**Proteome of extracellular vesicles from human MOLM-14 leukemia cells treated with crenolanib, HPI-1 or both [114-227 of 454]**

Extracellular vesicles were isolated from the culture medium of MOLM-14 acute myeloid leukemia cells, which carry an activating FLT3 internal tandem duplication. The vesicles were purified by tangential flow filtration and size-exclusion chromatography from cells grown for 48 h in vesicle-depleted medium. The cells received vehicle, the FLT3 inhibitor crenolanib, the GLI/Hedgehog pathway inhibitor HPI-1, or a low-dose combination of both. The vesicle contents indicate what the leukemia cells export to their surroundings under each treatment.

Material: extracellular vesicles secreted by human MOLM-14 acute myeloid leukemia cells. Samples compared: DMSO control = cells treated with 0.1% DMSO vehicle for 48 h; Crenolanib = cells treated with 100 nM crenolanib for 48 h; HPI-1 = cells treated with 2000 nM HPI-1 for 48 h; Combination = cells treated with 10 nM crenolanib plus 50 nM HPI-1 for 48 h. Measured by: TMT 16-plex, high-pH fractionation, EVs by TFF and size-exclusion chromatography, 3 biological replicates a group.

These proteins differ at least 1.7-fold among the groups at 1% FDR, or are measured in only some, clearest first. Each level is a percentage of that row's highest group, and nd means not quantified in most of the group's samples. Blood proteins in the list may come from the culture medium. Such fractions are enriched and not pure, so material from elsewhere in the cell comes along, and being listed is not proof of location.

| symbol | name | DMSO control | Crenolanib | HPI-1 | Combination |
| --- | --- | --- | --- | --- | --- |
| RRM2 | Ribonucleoside-diphosphate reductase subunit M2 | 100 | 24 | 44 | 30 |
| NHERF1 | Na(+)/H(+) exchange regulatory cofactor NHE-RF1 | 100 | 38 | 69 | 47 |
| IGSF8 | Immunoglobulin superfamily member 8 | 75 | 35 | 100 | 41 |
| MITD1 | MIT domain-containing protein 1 | 70 | 30 | 100 | 39 |
| RPL34 | Large ribosomal subunit protein eL34 | 100 | 41 | 33 | 39 |
| PLAU | Urokinase-type plasminogen activator | 70 | 31 | 100 | 37 |
| CLIC4 | Chloride intracellular channel protein 4 | 100 | 37 | 65 | 47 |
| DEF6 | Differentially expressed in FDCP 6 homolog | 78 | 36 | 100 | 43 |
| LAT2 | Linker for activation of T-cells family member 2 | 91 | 40 | 100 | 47 |
| ATP6AP2 | Renin receptor | 69 | 34 | 100 | 34 |
| UEVLD | Ubiquitin-conjugating enzyme E2 variant 3 | 73 | 38 | 100 | 46 |
| PDCD6IP | Programmed cell death 6-interacting protein | 59 | 40 | 100 | 40 |
| VPS28 | Vacuolar protein sorting-associated protein 28 homolog | 69 | 29 | 100 | 35 |
| SCARB1 | Scavenger receptor class B member 1 | 100 | 35 | 57 | 43 |
| SPN | Leukosialin | 100 | 38 | 69 | 44 |
| RPL32 | Large ribosomal subunit protein eL32 | 100 | 35 | 41 | 39 |
| PIK3CD | Phosphatidylinositol 4,5-bisphosphate 3-kinase catalytic subunit delta isoform | 73 | 37 | 100 | 42 |
| DAPK3 | Death-associated protein kinase 3 | 87 | 35 | 100 | 46 |
| RPL36 | Large ribosomal subunit protein eL36 | 100 | 38 | 36 | 39 |
| RPL13A | Large ribosomal subunit protein uL13 | 100 | 39 | 41 | 40 |
| CLEC11A | C-type lectin domain family 11 member A | 71 | 36 | 100 | 37 |
| RPL18 | Large ribosomal subunit protein eL18 | 100 | 37 | 41 | 38 |
| RPL13 | Large ribosomal subunit protein eL13 | 100 | 35 | 31 | 37 |
| CD53 | Leukocyte surface antigen CD53 | 64 | 31 | 100 | 34 |
| RPS6 | Small ribosomal subunit protein eS6 | 100 | 42 | 36 | 44 |
| STX3 | Syntaxin-3 | 100 | 25 | 45 | 38 |
| MAP4K4 | Mitogen-activated protein kinase kinase kinase kinase 4 | 73 | 38 | 100 | 45 |
| SLC38A5 | Sodium-coupled neutral amino acid transporter 5 | 100 | 37 | 73 | 50 |
| DDX3Y | ATP-dependent RNA helicase DDX3Y | 100 | 31 | 47 | 30 |
| PAG1 | Phosphoprotein associated with glycosphingolipid-enriched microdomains 1 | 100 | 42 | 91 | 57 |
| DIP2B | Disco-interacting protein 2 homolog B | 73 | 42 | 100 | 48 |
| MSN | Moesin | 100 | 38 | 59 | 48 |
| KIF11 | Kinesin-like protein KIF11 | 100 | 42 | 84 | 50 |
| GAS6 | Growth arrest-specific protein 6 | 74 | 38 | 100 | 46 |
| DOCK4 | Dedicator of cytokinesis protein 4 | 67 | 33 | 100 | 39 |
| RPL36A | Large ribosomal subunit protein eL42 | 100 | 42 | 34 | 40 |
| DIAPH3 | Protein diaphanous homolog 3 | 100 | 38 | 98 | 48 |
| CSNK2B | Casein kinase II subunit beta | 100 | 37 | 90 | 46 |
| RPS16 | Small ribosomal subunit protein uS9 | 100 | 51 | 39 | 50 |
| ANKLE1 | Ankyrin repeat and LEM domain-containing protein 1 | 100 | 41 | 92 | 49 |
| PPP1R12A | Protein phosphatase 1 regulatory subunit 12A | 92 | 43 | 100 | 54 |
| DNAJA2 | DnaJ homolog subfamily A member 2 | 67 | 39 | 100 | 44 |
| LUZP1 | Leucine zipper protein 1 | 77 | 38 | 100 | 46 |
| ITGA4 | Integrin alpha-4 | 94 | 41 | 100 | 50 |
| YES1 | Tyrosine-protein kinase Yes | 100 | 42 | 78 | 50 |
| SLC20A1 | Sodium-dependent phosphate transporter 1 | 100 | 35 | 65 | 41 |
| CLIC1 | Chloride intracellular channel protein 1 | 100 | 34 | 59 | 44 |
| HMGCS1 | Hydroxymethylglutaryl-CoA synthase, cytoplasmic | 100 | 45 | 64 | 48 |
| TYMS | Thymidylate synthase | 100 | 40 | 69 | 43 |
| OPA1 | Dynamin-like GTPase OPA1, mitochondrial | 44 | 100 | 60 | 90 |
| H1-2 | Histone H1.2 | 85 | 100 | 34 | 63 |
| SDC4 | Syndecan-4 | 98 | 39 | 100 | 43 |
| NDRG2 | Protein NDRG2 | 45 | 100 | 52 | 88 |
| SLC2A3/SLC2A14 | Solute carrier family 2, facilitated glucose transporter member 3 | 100 | 36 | 59 | 44 |
| TFRC | Transferrin receptor protein 1 | 100 | 47 | 58 | 46 |
| VPS37B | Vacuolar protein sorting-associated protein 37B | 87 | 40 | 100 | 50 |
| RPL6 | Large ribosomal subunit protein eL6 | 100 | 46 | 41 | 47 |
| RPS3A | Small ribosomal subunit protein eS1 | 100 | 47 | 45 | 48 |
| TTYH2 | Protein tweety homolog 2 | 64 | 41 | 100 | 49 |
| APOBEC3B | DNA dC->dU-editing enzyme APOBEC-3B | 100 | 38 | 89 | 50 |
| TTK | Dual specificity protein kinase TTK | 100 | 37 | 96 | 51 |
| SLC1A5 | Neutral amino acid transporter B(0) | 100 | 44 | 58 | 48 |
| NCK2 | Cytoplasmic protein NCK2 | 66 | 41 | 100 | 49 |
| DCPS | m7GpppX diphosphatase | 47 | 98 | 62 | 100 |
| IDI1 | Isopentenyl-diphosphate Delta-isomerase 1 | 100 | 39 | 64 | 40 |
| RPS11 | Small ribosomal subunit protein uS17 | 100 | 43 | 39 | 45 |
| GAREM1 | GRB2-associated and regulator of MAPK protein 1 | 75 | 39 | 100 | 43 |
| RABL6 | Rab-like protein 6 | 46 | 100 | 59 | 88 |
| QSOX1 | Sulfhydryl oxidase 1 | 61 | 42 | 100 | 48 |
| CDC123 | Translation initiation factor eIF2 assembly protein | 100 | 39 | 45 | 35 |
| UBAP2L | Ubiquitin-associated protein 2-like | 100 | 38 | 57 | 32 |
| EMILIN2 | EMILIN-2 | 72 | 30 | 100 | 36 |
| TXNIP | Thioredoxin-interacting protein | 100 | 49 | 75 | 51 |
| SIPA1 | Signal-induced proliferation-associated protein 1 | 100 | 47 | 85 | 47 |
| EVI2A | Protein EVI2A | 80 | 44 | 100 | 49 |
| SRSF7 | Serine/arginine-rich splicing factor 7 | 48 | 97 | 67 | 100 |
| ACSL4 | Long-chain-fatty-acid--CoA ligase 4 | 100 | 49 | 77 | 56 |
| TTC7A | Tetratricopeptide repeat protein 7A | 100 | 41 | 60 | 49 |
| MYH9 | Myosin-9 | 100 | 47 | 58 | 54 |
| LMNB2 | Lamin-B2 | 41 | 100 | 51 | 86 |
| RPS4Y1 | Small ribosomal subunit protein eS4, Y isoform 1 | 100 | 46 | 49 | 49 |
| TRIM38 | E3 ubiquitin-protein ligase TRIM38 | 76 | 43 | 100 | 46 |
| RPL7A | Large ribosomal subunit protein eL8 | 100 | 49 | 42 | 48 |
| EZR | Ezrin | 100 | 44 | 66 | 53 |
| IGSF10 | Immunoglobulin superfamily member 10 | 92 | 43 | 100 | 45 |
| DCUN1D3 | DCN1-like protein 3 | 100 | 41 | 82 | 48 |
| LILRB3/LILRA6 | Leukocyte immunoglobulin-like receptor subfamily B member 3 | 42 | 100 | 63 | 83 |
| TYRO3 | Tyrosine-protein kinase receptor TYRO3 | 100 | 34 | 68 | 40 |
| KPNA3 | Importin subunit alpha-4 | 100 | 50 | 95 | 61 |
| RPL26/RPL26L1 | Large ribosomal subunit protein uL24 | 100 | 57 | 43 | 56 |
| FCER1G | High affinity immunoglobulin epsilon receptor subunit gamma | 100 | 51 | 69 | 58 |
| VAT1 | Synaptic vesicle membrane protein VAT-1 homolog | 50 | 100 | 64 | 89 |
| HCLS1 | Hematopoietic lineage cell-specific protein | 100 | 50 | 87 | 65 |
| ELMO2 | Engulfment and cell motility protein 2 | 78 | 49 | 100 | 50 |
| RASSF2 | Ras association domain-containing protein 2 | 100 | 39 | 76 | 48 |
| RPS23 | Small ribosomal subunit protein uS12 | 100 | 46 | 41 | 45 |
| TRIM35 | E3 ubiquitin-protein ligase TRIM35 | 100 | 36 | 97 | 62 |
| ICAM1 | Intercellular adhesion molecule 1 | 100 | 40 | 72 | 52 |
| SRSF1 | Serine/arginine-rich splicing factor 1 | 49 | 100 | 61 | 93 |
| SORT1 | Sortilin | 100 | 40 | 74 | 42 |
| PDPK1/PDPK2P | 3-phosphoinositide-dependent protein kinase 1 | 80 | 46 | 100 | 52 |
| RASGRP2 | RAS guanyl-releasing protein 2 | 100 | 46 | 93 | 56 |
| OXSR1 | Serine/threonine-protein kinase OSR1 | 100 | 47 | 35 | 36 |
| CCNYL1 | Cyclin-Y-like protein 1 | 100 | 45 | 72 | 49 |
| IST1 | IST1 homolog | 75 | 48 | 100 | 52 |
| MICAL3 | [F-actin]-monooxygenase MICAL3 | 99 | 45 | 100 | 53 |
| EDC4 | Enhancer of mRNA-decapping protein 4 | 100 | 39 | 49 | 43 |
| TRA2B | Transformer-2 protein homolog beta | 46 | 100 | 68 | 100 |
| ARRDC1 | Arrestin domain-containing protein 1 | 58 | 45 | 100 | 46 |
| PI4KA | Phosphatidylinositol 4-kinase alpha | 100 | 51 | 68 | 54 |
| CNR2 | Cannabinoid receptor 2 | 41 | 100 | 50 | 75 |
| SLC29A1 | Equilibrative nucleoside transporter 1 | 100 | 47 | 75 | 49 |
| SERINC1 | Serine incorporator 1 | 79 | 48 | 100 | 50 |
| NCAPD2 | Condensin complex subunit 1 | 100 | 49 | 62 | 49 |